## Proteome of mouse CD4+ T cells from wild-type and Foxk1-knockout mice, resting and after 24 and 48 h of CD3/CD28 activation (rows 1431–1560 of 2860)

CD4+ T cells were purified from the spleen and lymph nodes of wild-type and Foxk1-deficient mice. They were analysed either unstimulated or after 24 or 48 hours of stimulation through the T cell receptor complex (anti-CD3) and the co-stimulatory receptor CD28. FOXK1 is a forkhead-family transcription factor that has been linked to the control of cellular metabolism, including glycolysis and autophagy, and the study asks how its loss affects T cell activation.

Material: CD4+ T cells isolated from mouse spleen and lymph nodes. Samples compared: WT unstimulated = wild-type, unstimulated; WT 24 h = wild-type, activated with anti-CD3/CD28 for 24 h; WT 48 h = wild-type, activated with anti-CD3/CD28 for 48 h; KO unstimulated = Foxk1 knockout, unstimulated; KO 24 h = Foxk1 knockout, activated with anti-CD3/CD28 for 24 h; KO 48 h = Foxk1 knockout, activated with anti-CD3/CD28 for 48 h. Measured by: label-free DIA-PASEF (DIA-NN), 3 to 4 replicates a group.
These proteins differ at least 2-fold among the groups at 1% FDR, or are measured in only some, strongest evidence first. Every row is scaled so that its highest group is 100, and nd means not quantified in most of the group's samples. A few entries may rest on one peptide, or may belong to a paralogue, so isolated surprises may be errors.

{"gene": "Psmg1", "protein": "Proteasome assembly chaperone 1", "WT unstimulated": 49, "WT 24 h": 76, "WT 48 h": 100, "KO unstimulated": 39, "KO 24 h": 57, "KO 48 h": 84}
{"gene": "Rin3", "protein": "Ras and Rab interactor 3", "WT unstimulated": 100, "WT 24 h": 57, "WT 48 h": 39, "KO unstimulated": 85, "KO 24 h": 61, "KO 48 h": 45}
{"gene": "Itgad", "protein": "Integrin alpha-D", "WT unstimulated": 57, "WT 24 h": 25, "WT 48 h": "nd", "KO unstimulated": 100, "KO 24 h": 31, "KO 48 h": "nd"}
{"gene": "Plod3", "protein": "Multifunctional procollagen lysine hydroxylase and glycosyltransferase LH3", "WT unstimulated": 29, "WT 24 h": 49, "WT 48 h": 100, "KO unstimulated": 35, "KO 24 h": 55, "KO 48 h": 87}
{"gene": "Rgn", "protein": "Regucalcin", "WT unstimulated": "nd", "WT 24 h": 47, "WT 48 h": 22, "KO unstimulated": "nd", "KO 24 h": 100, "KO 48 h": 44}
{"gene": "Il6ra", "protein": "Interleukin-6 receptor subunit alpha", "WT unstimulated": 85, "WT 24 h": 30, "WT 48 h": "nd", "KO unstimulated": 100, "KO 24 h": "nd", "KO 48 h": 19}
{"gene": "Kmo", "protein": "Kynurenine 3-monooxygenase", "WT unstimulated": 37, "WT 24 h": "nd", "WT 48 h": "nd", "KO unstimulated": 100, "KO 24 h": 30, "KO 48 h": 22}
{"gene": "Phf14", "protein": "PHD finger protein 14", "WT unstimulated": 100, "WT 24 h": 59, "WT 48 h": 45, "KO unstimulated": 98, "KO 24 h": 63, "KO 48 h": 56}
{"gene": "Utp25", "protein": "U3 small nucleolar RNA-associated protein 25 homolog", "WT unstimulated": 57, "WT 24 h": 94, "WT 48 h": 100, "KO unstimulated": 50, "KO 24 h": 90, "KO 48 h": 99}
{"gene": "Psmd13", "protein": "26S proteasome non-ATPase regulatory subunit 13", "WT unstimulated": 51, "WT 24 h": 81, "WT 48 h": 91, "KO unstimulated": 46, "KO 24 h": 71, "KO 48 h": 100}
{"gene": "Pes1", "protein": "Pescadillo homolog", "WT unstimulated": 46, "WT 24 h": 98, "WT 48 h": 100, "KO unstimulated": 44, "KO 24 h": 87, "KO 48 h": 96}
{"gene": "Lime1", "protein": "Lck-interacting transmembrane adapter 1", "WT unstimulated": 89, "WT 24 h": 64, "WT 48 h": 33, "KO unstimulated": 100, "KO 24 h": 69, "KO 48 h": 39}
{"gene": "Pdp1", "protein": "[Pyruvate dehydrogenase [acetyl-transferring]]-phosphatase 1, mitochondrial", "WT unstimulated": 74, "WT 24 h": 56, "WT 48 h": 36, "KO unstimulated": 100, "KO 24 h": 80, "KO 48 h": 62}
{"gene": "Utp3", "protein": "Something about silencing protein 10", "WT unstimulated": 49, "WT 24 h": 89, "WT 48 h": 98, "KO unstimulated": 42, "KO 24 h": 83, "KO 48 h": 100}
{"gene": "Naa10", "protein": "N-alpha-acetyltransferase 10", "WT unstimulated": 35, "WT 24 h": 58, "WT 48 h": 100, "KO unstimulated": 29, "KO 24 h": 47, "KO 48 h": 78}
{"gene": "Arglu1", "protein": "Arginine and glutamate-rich protein 1", "WT unstimulated": 100, "WT 24 h": 70, "WT 48 h": 27, "KO unstimulated": 88, "KO 24 h": 60, "KO 48 h": 34}
{"gene": "Myof", "protein": "Myoferlin", "WT unstimulated": 90, "WT 24 h": 32, "WT 48 h": 20, "KO unstimulated": 100, "KO 24 h": 39, "KO 48 h": 25}
{"gene": "Fcf1", "protein": "rRNA-processing protein FCF1 homolog", "WT unstimulated": 47, "WT 24 h": 74, "WT 48 h": 96, "KO unstimulated": 40, "KO 24 h": 59, "KO 48 h": 100}
{"gene": "Rack1", "protein": "Small ribosomal subunit protein RACK1", "WT unstimulated": 54, "WT 24 h": 98, "WT 48 h": 92, "KO unstimulated": 43, "KO 24 h": 78, "KO 48 h": 100}
{"gene": "Naglu", "protein": "Alpha-N-acetylglucosaminidase", "WT unstimulated": 84, "WT 24 h": 54, "WT 48 h": 49, "KO unstimulated": 100, "KO 24 h": 64, "KO 48 h": 46}
{"gene": "Samd9l", "protein": "Sterile alpha motif domain-containing protein 9-like", "WT unstimulated": 100, "WT 24 h": 39, "WT 48 h": 24, "KO unstimulated": 91, "KO 24 h": 50, "KO 48 h": "nd"}
{"gene": "Jak1", "protein": "Tyrosine-protein kinase JAK1", "WT unstimulated": 100, "WT 24 h": 60, "WT 48 h": 50, "KO unstimulated": 100, "KO 24 h": 65, "KO 48 h": 50}
{"gene": "Polr1e", "protein": "DNA-directed RNA polymerase I subunit RPA49", "WT unstimulated": 53, "WT 24 h": 91, "WT 48 h": 100, "KO unstimulated": 48, "KO 24 h": 74, "KO 48 h": 84}
{"gene": "Isyna1", "protein": "Inositol-3-phosphate synthase 1", "WT unstimulated": 43, "WT 24 h": 85, "WT 48 h": 88, "KO unstimulated": 43, "KO 24 h": 94, "KO 48 h": 100}
{"gene": "Acsl6", "protein": "Long-chain-fatty-acid--CoA ligase 6", "WT unstimulated": 48, "WT 24 h": "nd", "WT 48 h": 19, "KO unstimulated": 100, "KO 24 h": "nd", "KO 48 h": 20}
{"gene": "Dpp8", "protein": "Dipeptidyl peptidase 8", "WT unstimulated": 100, "WT 24 h": 70, "WT 48 h": 51, "KO unstimulated": 97, "KO 24 h": 86, "KO 48 h": 47}
{"gene": "Nvl", "protein": "Nuclear valosin-containing protein-like", "WT unstimulated": 49, "WT 24 h": 75, "WT 48 h": 95, "KO unstimulated": 50, "KO 24 h": 73, "KO 48 h": 100}
{"gene": "Lgals7", "protein": "Galectin-7", "WT unstimulated": "nd", "WT 24 h": 41, "WT 48 h": 100, "KO unstimulated": "nd", "KO 24 h": 40, "KO 48 h": 77}
{"gene": "Hsd17b7", "protein": "3-keto-steroid reductase/17-beta-hydroxysteroid dehydrogenase 7", "WT unstimulated": 22, "WT 24 h": 41, "WT 48 h": 100, "KO unstimulated": 31, "KO 24 h": 36, "KO 48 h": 53}
{"gene": "Gpsm3", "protein": "G-protein-signaling modulator 3", "WT unstimulated": 61, "WT 24 h": 56, "WT 48 h": 22, "KO unstimulated": 100, "KO 24 h": 74, "KO 48 h": 41}
{"gene": "Mfsd6", "protein": "Major facilitator superfamily domain-containing protein 6", "WT unstimulated": 93, "WT 24 h": 61, "WT 48 h": 33, "KO unstimulated": 100, "KO 24 h": 65, "KO 48 h": 43}
{"gene": "Grn", "protein": "Progranulin", "WT unstimulated": 69, "WT 24 h": 21, "WT 48 h": "nd", "KO unstimulated": 100, "KO 24 h": "nd", "KO 48 h": "nd"}
{"gene": "Nasp", "protein": "Nuclear autoantigenic sperm protein", "WT unstimulated": 55, "WT 24 h": 86, "WT 48 h": 94, "KO unstimulated": 41, "KO 24 h": 71, "KO 48 h": 100}
{"gene": "Spag5", "protein": "Sperm-associated antigen 5", "WT unstimulated": "nd", "WT 24 h": 49, "WT 48 h": 100, "KO unstimulated": "nd", "KO 24 h": 37, "KO 48 h": 91}
{"gene": "Pkp4", "protein": "Plakophilin-4", "WT unstimulated": 29, "WT 24 h": 40, "WT 48 h": 100, "KO unstimulated": 66, "KO 24 h": 51, "KO 48 h": 82}
{"gene": "Ifi47", "protein": "GTP-binding protein", "WT unstimulated": 53, "WT 24 h": 91, "WT 48 h": 46, "KO unstimulated": 51, "KO 24 h": 100, "KO 48 h": 77}
{"gene": "Nubp1", "protein": "Cytosolic Fe-S cluster assembly factor NUBP1", "WT unstimulated": 52, "WT 24 h": 73, "WT 48 h": 100, "KO unstimulated": 35, "KO 24 h": 62, "KO 48 h": 91}
{"gene": "Tmx3", "protein": "Protein disulfide-isomerase TMX3", "WT unstimulated": 92, "WT 24 h": 50, "WT 48 h": 43, "KO unstimulated": 100, "KO 24 h": 59, "KO 48 h": 40}
{"gene": "Plagl2", "protein": "PLAGL2", "WT unstimulated": 26, "WT 24 h": 76, "WT 48 h": 100, "KO unstimulated": "nd", "KO 24 h": 76, "KO 48 h": 85}
{"gene": "Elp4", "protein": "Elongator complex protein 4", "WT unstimulated": 48, "WT 24 h": 70, "WT 48 h": 100, "KO unstimulated": 42, "KO 24 h": 58, "KO 48 h": 78}
{"gene": "Prrc2a", "protein": "Protein PRRC2A", "WT unstimulated": 53, "WT 24 h": 78, "WT 48 h": 96, "KO unstimulated": 48, "KO 24 h": 71, "KO 48 h": 100}
{"gene": "Slc12a7", "protein": "Solute carrier family 12 member 7", "WT unstimulated": 100, "WT 24 h": 69, "WT 48 h": 47, "KO unstimulated": 97, "KO 24 h": 75, "KO 48 h": 54}
{"gene": "Camk2g", "protein": "Calcium/calmodulin-dependent protein kinase type II subunit gamma", "WT unstimulated": 77, "WT 24 h": 57, "WT 48 h": 37, "KO unstimulated": 100, "KO 24 h": 63, "KO 48 h": 40}
{"gene": "Eif3f", "protein": "Eukaryotic translation initiation factor 3 subunit F", "WT unstimulated": 42, "WT 24 h": 82, "WT 48 h": 87, "KO unstimulated": 38, "KO 24 h": 72, "KO 48 h": 100}
{"gene": "Ctnnb1", "protein": "Catenin beta-1", "WT unstimulated": 91, "WT 24 h": 41, "WT 48 h": 27, "KO unstimulated": 100, "KO 24 h": 52, "KO 48 h": 27}
{"gene": "Hectd1", "protein": "E3 ubiquitin-protein ligase HECTD1", "WT unstimulated": 51, "WT 24 h": 83, "WT 48 h": 100, "KO unstimulated": 49, "KO 24 h": 82, "KO 48 h": 94}
{"gene": "Fuca1", "protein": "Tissue alpha-L-fucosidase", "WT unstimulated": 96, "WT 24 h": 70, "WT 48 h": 40, "KO unstimulated": 100, "KO 24 h": 45, "KO 48 h": 34}
{"gene": "Suox", "protein": "Sulfite oxidase, mitochondrial", "WT unstimulated": 100, "WT 24 h": 56, "WT 48 h": 41, "KO unstimulated": 94, "KO 24 h": 54, "KO 48 h": 37}
{"gene": "Rrp1", "protein": "Ribosomal RNA processing protein 1 homolog A", "WT unstimulated": 42, "WT 24 h": 98, "WT 48 h": 85, "KO unstimulated": 37, "KO 24 h": 78, "KO 48 h": 100}
{"gene": "Tcf3", "protein": "Transcription factor E2-alpha", "WT unstimulated": 32, "WT 24 h": 67, "WT 48 h": 62, "KO unstimulated": 37, "KO 24 h": 82, "KO 48 h": 100}
{"gene": "Serinc1", "protein": "Serine incorporator 1", "WT unstimulated": 36, "WT 24 h": 54, "WT 48 h": 100, "KO unstimulated": 29, "KO 24 h": 76, "KO 48 h": 96}
{"gene": "Pitpnc1", "protein": "Cytoplasmic phosphatidylinositol transfer protein 1", "WT unstimulated": 89, "WT 24 h": 69, "WT 48 h": 41, "KO unstimulated": 100, "KO 24 h": 87, "KO 48 h": 46}
{"gene": "Klhdc2", "protein": "Kelch domain-containing protein 2", "WT unstimulated": 25, "WT 24 h": 63, "WT 48 h": 78, "KO unstimulated": "nd", "KO 24 h": 100, "KO 48 h": 78}
{"gene": "Sik3", "protein": "Serine/threonine-protein kinase SIK3", "WT unstimulated": 50, "WT 24 h": 81, "WT 48 h": 100, "KO unstimulated": 43, "KO 24 h": 83, "KO 48 h": 94}
{"gene": "Ipcef1", "protein": "Interactor protein for cytohesin exchange factors 1", "WT unstimulated": 97, "WT 24 h": 73, "WT 48 h": 32, "KO unstimulated": 100, "KO 24 h": 86, "KO 48 h": 44}
{"gene": "Tpt1", "protein": "Translationally-controlled tumor protein", "WT unstimulated": 36, "WT 24 h": 72, "WT 48 h": 100, "KO unstimulated": 31, "KO 24 h": 61, "KO 48 h": 100}
{"gene": "Clca3a1", "protein": "Calcium-activated chloride channel regulator 3A-1", "WT unstimulated": 72, "WT 24 h": 20, "WT 48 h": "nd", "KO unstimulated": 100, "KO 24 h": 44, "KO 48 h": 25}
{"gene": "Slc25a12", "protein": "Electrogenic aspartate/glutamate antiporter SLC25A12, mitochondrial", "WT unstimulated": 92, "WT 24 h": 60, "WT 48 h": 41, "KO unstimulated": 100, "KO 24 h": 68, "KO 48 h": 46}
{"gene": "Pkn1", "protein": "Serine/threonine-protein kinase N1", "WT unstimulated": 100, "WT 24 h": 68, "WT 48 h": 46, "KO unstimulated": 93, "KO 24 h": 71, "KO 48 h": 52}
{"gene": "Uqcc2", "protein": "Ubiquinol-cytochrome c reductase complex assembly factor 2", "WT unstimulated": 48, "WT 24 h": 72, "WT 48 h": 87, "KO unstimulated": 47, "KO 24 h": 80, "KO 48 h": 100}
{"gene": "Bop1", "protein": "Ribosome biogenesis protein BOP1", "WT unstimulated": 46, "WT 24 h": 72, "WT 48 h": 100, "KO unstimulated": 43, "KO 24 h": 58, "KO 48 h": 91}
{"gene": "Nfyc", "protein": "Nuclear transcription factor Y subunit gamma", "WT unstimulated": 67, "WT 24 h": 51, "WT 48 h": 34, "KO unstimulated": 100, "KO 24 h": 65, "KO 48 h": 46}
{"gene": "Bin1", "protein": "Myc box-dependent-interacting protein 1", "WT unstimulated": 100, "WT 24 h": 72, "WT 48 h": 46, "KO unstimulated": 90, "KO 24 h": 76, "KO 48 h": 48}
{"gene": "Gatd3", "protein": "Glutamine amidotransferase-like class 1 domain-containing protein 3, mitochondrial", "WT unstimulated": 100, "WT 24 h": 50, "WT 48 h": 32, "KO unstimulated": 97, "KO 24 h": 61, "KO 48 h": 38}
{"gene": "Dnajc9", "protein": "DnaJ homolog subfamily C member 9", "WT unstimulated": 100, "WT 24 h": 57, "WT 48 h": 48, "KO unstimulated": 90, "KO 24 h": 57, "KO 48 h": 51}
{"gene": "Pfkp", "protein": "ATP-dependent 6-phosphofructokinase, platelet type", "WT unstimulated": 53, "WT 24 h": 88, "WT 48 h": 100, "KO unstimulated": 48, "KO 24 h": 79, "KO 48 h": 94}
{"gene": "Plekhm1", "protein": "Pleckstrin homology domain-containing family M member 1", "WT unstimulated": 100, "WT 24 h": 30, "WT 48 h": 27, "KO unstimulated": 68, "KO 24 h": 63, "KO 48 h": 24}
{"gene": "Slc16a1", "protein": "Monocarboxylate transporter 1", "WT unstimulated": 40, "WT 24 h": 77, "WT 48 h": 100, "KO unstimulated": 38, "KO 24 h": 61, "KO 48 h": 99}
{"gene": "Gpx1", "protein": "Glutathione peroxidase 1", "WT unstimulated": 100, "WT 24 h": 66, "WT 48 h": 46, "KO unstimulated": 99, "KO 24 h": 79, "KO 48 h": 60}
{"gene": "Sgo1", "protein": "Shugoshin 1", "WT unstimulated": "nd", "WT 24 h": 54, "WT 48 h": 100, "KO unstimulated": "nd", "KO 24 h": 36, "KO 48 h": 94}
{"gene": "Ptgs1", "protein": "Prostaglandin G/H synthase 1", "WT unstimulated": 52, "WT 24 h": 26, "WT 48 h": 19, "KO unstimulated": 100, "KO 24 h": 33, "KO 48 h": 26}
{"gene": "Myh14", "protein": "Myosin-14", "WT unstimulated": 38, "WT 24 h": 100, "WT 48 h": 23, "KO unstimulated": 39, "KO 24 h": 90, "KO 48 h": 27}
{"gene": "Npnt", "protein": "Nephronectin", "WT unstimulated": 61, "WT 24 h": 30, "WT 48 h": "nd", "KO unstimulated": 100, "KO 24 h": 22, "KO 48 h": 19}
{"gene": "Tuba4a", "protein": "Tubulin alpha-4A chain", "WT unstimulated": 46, "WT 24 h": 71, "WT 48 h": 85, "KO unstimulated": 46, "KO 24 h": 65, "KO 48 h": 100}
{"gene": "Tprg1l", "protein": "Tumor protein p63-regulated gene 1-like protein", "WT unstimulated": 100, "WT 24 h": 73, "WT 48 h": 39, "KO unstimulated": 72, "KO 24 h": 75, "KO 48 h": 41}
{"gene": "Lum", "protein": "Lumican", "WT unstimulated": "nd", "WT 24 h": 56, "WT 48 h": "nd", "KO unstimulated": 29, "KO 24 h": 100, "KO 48 h": 25}
{"gene": "Wee1", "protein": "Wee1-like protein kinase", "WT unstimulated": 35, "WT 24 h": 100, "WT 48 h": 83, "KO unstimulated": 34, "KO 24 h": 100, "KO 48 h": 81}
{"gene": "Hprt1", "protein": "Hypoxanthine-guanine phosphoribosyltransferase", "WT unstimulated": 43, "WT 24 h": 68, "WT 48 h": 94, "KO unstimulated": 42, "KO 24 h": 60, "KO 48 h": 100}
{"gene": "Kdsr", "protein": "3-ketodihydrosphingosine reductase", "WT unstimulated": 84, "WT 24 h": 63, "WT 48 h": 42, "KO unstimulated": 100, "KO 24 h": 92, "KO 48 h": 81}
{"gene": "Psip1", "protein": "PC4 and SFRS1-interacting protein", "WT unstimulated": 98, "WT 24 h": 65, "WT 48 h": 43, "KO unstimulated": 100, "KO 24 h": 66, "KO 48 h": 52}
{"gene": "Atp8a1", "protein": "Phospholipid-transporting ATPase IA", "WT unstimulated": 82, "WT 24 h": 46, "WT 48 h": 39, "KO unstimulated": 100, "KO 24 h": 51, "KO 48 h": 36}
{"gene": "Colgalt1", "protein": "Procollagen galactosyltransferase 1", "WT unstimulated": 38, "WT 24 h": 100, "WT 48 h": 79, "KO unstimulated": 74, "KO 24 h": 86, "KO 48 h": 80}
{"gene": "Keap1", "protein": "Kelch-like ECH-associated protein 1", "WT unstimulated": 51, "WT 24 h": 78, "WT 48 h": 97, "KO unstimulated": 48, "KO 24 h": 72, "KO 48 h": 100}
{"gene": "Acot7", "protein": "Cytosolic acyl coenzyme A thioester hydrolase", "WT unstimulated": 46, "WT 24 h": 94, "WT 48 h": 85, "KO unstimulated": 40, "KO 24 h": 69, "KO 48 h": 100}
{"gene": "Col6a4", "protein": "Collagen alpha-4(VI) chain", "WT unstimulated": 85, "WT 24 h": 36, "WT 48 h": 27, "KO unstimulated": 100, "KO 24 h": 46, "KO 48 h": 24}
{"gene": "Gpatch11", "protein": "G patch domain-containing protein 11", "WT unstimulated": 100, "WT 24 h": 57, "WT 48 h": 28, "KO unstimulated": 94, "KO 24 h": 54, "KO 48 h": 33}
{"gene": "Dohh", "protein": "Deoxyhypusine hydroxylase", "WT unstimulated": 33, "WT 24 h": 83, "WT 48 h": 98, "KO unstimulated": 41, "KO 24 h": 74, "KO 48 h": 100}
{"gene": "Pphln1", "protein": "Periphilin-1", "WT unstimulated": 51, "WT 24 h": 72, "WT 48 h": 100, "KO unstimulated": 37, "KO 24 h": 73, "KO 48 h": 94}
{"gene": "Arhgap9", "protein": "ArhGAP9", "WT unstimulated": 100, "WT 24 h": 55, "WT 48 h": 48, "KO unstimulated": 81, "KO 24 h": 51, "KO 48 h": 44}
{"gene": "Pik3cg", "protein": "Phosphatidylinositol 4,5-bisphosphate 3-kinase catalytic subunit gamma isoform", "WT unstimulated": 79, "WT 24 h": 43, "WT 48 h": 32, "KO unstimulated": 100, "KO 24 h": 58, "KO 48 h": 37}
{"gene": "Ttn", "protein": "Titin", "WT unstimulated": 19, "WT 24 h": 8, "WT 48 h": 8, "KO unstimulated": 100, "KO 24 h": 35, "KO 48 h": 19}
{"gene": "Parp12", "protein": "Protein mono-ADP-ribosyltransferase PARP12", "WT unstimulated": 100, "WT 24 h": 60, "WT 48 h": 30, "KO unstimulated": 93, "KO 24 h": 52, "KO 48 h": 34}
{"gene": "Cavin1", "protein": "Caveolae-associated protein 1", "WT unstimulated": 73, "WT 24 h": "nd", "WT 48 h": "nd", "KO unstimulated": 100, "KO 24 h": 28, "KO 48 h": "nd"}
{"gene": "Pygl", "protein": "Glycogen phosphorylase, liver form", "WT unstimulated": 48, "WT 24 h": 17, "WT 48 h": "nd", "KO unstimulated": 100, "KO 24 h": 45, "KO 48 h": "nd"}
{"gene": "Crtc3", "protein": "CREB-regulated transcription coactivator 3", "WT unstimulated": 98, "WT 24 h": 40, "WT 48 h": 32, "KO unstimulated": 100, "KO 24 h": 39, "KO 48 h": 30}
{"gene": "Fam117b", "protein": "Protein FAM117B", "WT unstimulated": 27, "WT 24 h": 68, "WT 48 h": 100, "KO unstimulated": 32, "KO 24 h": 70, "KO 48 h": 66}
{"gene": "Agrn", "protein": "Agrin", "WT unstimulated": 84, "WT 24 h": 31, "WT 48 h": 16, "KO unstimulated": 100, "KO 24 h": 44, "KO 48 h": 26}
{"gene": "Pfas", "protein": "Phosphoribosylformylglycinamidine synthase", "WT unstimulated": 62, "WT 24 h": 74, "WT 48 h": 99, "KO unstimulated": 50, "KO 24 h": 71, "KO 48 h": 100}
{"gene": "Parp1", "protein": "Poly [ADP-ribose] polymerase 1", "WT unstimulated": 90, "WT 24 h": 56, "WT 48 h": 50, "KO unstimulated": 100, "KO 24 h": 55, "KO 48 h": 48}
{"gene": "Cd3d", "protein": "T-cell surface glycoprotein CD3 delta chain", "WT unstimulated": 100, "WT 24 h": 56, "WT 48 h": 41, "KO unstimulated": 72, "KO 24 h": 60, "KO 48 h": 49}
{"gene": "Npm1", "protein": "Nucleophosmin", "WT unstimulated": 48, "WT 24 h": 92, "WT 48 h": 100, "KO unstimulated": 47, "KO 24 h": 89, "KO 48 h": 95}
{"gene": "Wdr91", "protein": "WD repeat-containing protein 91", "WT unstimulated": 86, "WT 24 h": 64, "WT 48 h": 50, "KO unstimulated": 100, "KO 24 h": 70, "KO 48 h": 45}
{"gene": "Ostf1", "protein": "Osteoclast-stimulating factor 1", "WT unstimulated": 94, "WT 24 h": 55, "WT 48 h": 42, "KO unstimulated": 100, "KO 24 h": 53, "KO 48 h": 36}
{"gene": "Haus1", "protein": "HAUS augmin-like complex subunit 1", "WT unstimulated": 40, "WT 24 h": 61, "WT 48 h": 99, "KO unstimulated": 54, "KO 24 h": 65, "KO 48 h": 100}
{"gene": "Hmgb1", "protein": "High mobility group protein B1", "WT unstimulated": 96, "WT 24 h": 49, "WT 48 h": 40, "KO unstimulated": 100, "KO 24 h": 51, "KO 48 h": 37}
{"gene": "Traf3ip3", "protein": "TRAF3-interacting JNK-activating modulator", "WT unstimulated": 100, "WT 24 h": 52, "WT 48 h": 46, "KO unstimulated": 97, "KO 24 h": 54, "KO 48 h": 43}
{"gene": "Mrps18c", "protein": "Small ribosomal subunit protein bS18m", "WT unstimulated": 39, "WT 24 h": 57, "WT 48 h": 74, "KO unstimulated": 35, "KO 24 h": 55, "KO 48 h": 100}
{"gene": "Eif3g", "protein": "Eukaryotic translation initiation factor 3 subunit G", "WT unstimulated": 45, "WT 24 h": 77, "WT 48 h": 100, "KO unstimulated": 35, "KO 24 h": 70, "KO 48 h": 78}
{"gene": "Usp42", "protein": "Ubiquitin carboxyl-terminal hydrolase 42", "WT unstimulated": 39, "WT 24 h": 75, "WT 48 h": 100, "KO unstimulated": 50, "KO 24 h": 79, "KO 48 h": 90}
{"gene": "Zc3h7b", "protein": "Zinc finger CCCH type-containing 7B", "WT unstimulated": 46, "WT 24 h": 77, "WT 48 h": 83, "KO unstimulated": 41, "KO 24 h": 68, "KO 48 h": 100}
{"gene": "Atad5", "protein": "ATPase family AAA domain-containing protein 5", "WT unstimulated": 37, "WT 24 h": 68, "WT 48 h": 100, "KO unstimulated": 53, "KO 24 h": 52, "KO 48 h": 93}
{"gene": "Tnc", "protein": "Tenascin", "WT unstimulated": 91, "WT 24 h": 45, "WT 48 h": 27, "KO unstimulated": 100, "KO 24 h": 60, "KO 48 h": 38}
{"gene": "Aspm", "protein": "Abnormal spindle-like microcephaly-associated protein homolog", "WT unstimulated": 100, "WT 24 h": 22, "WT 48 h": 77, "KO unstimulated": "nd", "KO 24 h": 20, "KO 48 h": 55}
{"gene": "Slc44a2", "protein": "Choline transporter-like protein 2", "WT unstimulated": 100, "WT 24 h": 64, "WT 48 h": 39, "KO unstimulated": 93, "KO 24 h": 65, "KO 48 h": 52}
{"gene": "Prorp", "protein": "Mitochondrial ribonuclease P catalytic subunit", "WT unstimulated": 43, "WT 24 h": 67, "WT 48 h": 100, "KO unstimulated": 41, "KO 24 h": 71, "KO 48 h": 100}
{"gene": "Lrp1", "protein": "Prolow-density lipoprotein receptor-related protein 1", "WT unstimulated": 73, "WT 24 h": 40, "WT 48 h": "nd", "KO unstimulated": 100, "KO 24 h": 57, "KO 48 h": 26}
{"gene": "Kctd18", "protein": "Potassium channel tetramerisation domain-containing 18", "WT unstimulated": 81, "WT 24 h": 30, "WT 48 h": 43, "KO unstimulated": 100, "KO 24 h": 35, "KO 48 h": 36}
{"gene": "Ptgis", "protein": "Prostacyclin synthase", "WT unstimulated": 78, "WT 24 h": 29, "WT 48 h": "nd", "KO unstimulated": 100, "KO 24 h": 48, "KO 48 h": "nd"}
{"gene": "Fam98a", "protein": "Protein FAM98A", "WT unstimulated": 27, "WT 24 h": 62, "WT 48 h": 100, "KO unstimulated": 31, "KO 24 h": 52, "KO 48 h": 74}
{"gene": "Lyn", "protein": "Tyrosine-protein kinase Lyn", "WT unstimulated": 62, "WT 24 h": 33, "WT 48 h": "nd", "KO unstimulated": 100, "KO 24 h": 33, "KO 48 h": "nd"}
{"gene": "Thumpd1", "protein": "THUMP domain-containing protein 1", "WT unstimulated": 100, "WT 24 h": 77, "WT 48 h": 56, "KO unstimulated": 93, "KO 24 h": 65, "KO 48 h": 50}
{"gene": "Qtrt2", "protein": "Queuine tRNA-ribosyltransferase accessory subunit 2", "WT unstimulated": 45, "WT 24 h": 82, "WT 48 h": 100, "KO unstimulated": 43, "KO 24 h": 81, "KO 48 h": 95}
{"gene": "Aldh1b1", "protein": "Aldehyde dehydrogenase X, mitochondrial", "WT unstimulated": 100, "WT 24 h": 67, "WT 48 h": 43, "KO unstimulated": 99, "KO 24 h": 79, "KO 48 h": 46}
{"gene": "Pisd", "protein": "Phosphatidylserine decarboxylase proenzyme, mitochondrial", "WT unstimulated": 48, "WT 24 h": 89, "WT 48 h": 100, "KO unstimulated": 50, "KO 24 h": 77, "KO 48 h": 99}
{"gene": "Fyb1", "protein": "FYN-binding protein 1", "WT unstimulated": 95, "WT 24 h": 60, "WT 48 h": 48, "KO unstimulated": 100, "KO 24 h": 69, "KO 48 h": 58}
{"gene": "Ilvbl", "protein": "2-hydroxyacyl-CoA lyase 2", "WT unstimulated": 93, "WT 24 h": 49, "WT 48 h": 50, "KO unstimulated": 100, "KO 24 h": 60, "KO 48 h": 36}
{"gene": "Tmem14c", "protein": "Transmembrane protein 14C", "WT unstimulated": 68, "WT 24 h": 39, "WT 48 h": 20, "KO unstimulated": 100, "KO 24 h": 26, "KO 48 h": 21}
{"gene": "Tgs1", "protein": "Trimethylguanosine synthase", "WT unstimulated": 45, "WT 24 h": 100, "WT 48 h": 100, "KO unstimulated": 46, "KO 24 h": 98, "KO 48 h": 94}
{"gene": "Mrpl2", "protein": "Large ribosomal subunit protein uL2m", "WT unstimulated": 55, "WT 24 h": 66, "WT 48 h": 97, "KO unstimulated": 48, "KO 24 h": 57, "KO 48 h": 100}
{"gene": "Rex1bd", "protein": "Required for excision 1-B domain-containing protein", "WT unstimulated": 36, "WT 24 h": 100, "WT 48 h": 79, "KO unstimulated": 43, "KO 24 h": 87, "KO 48 h": 76}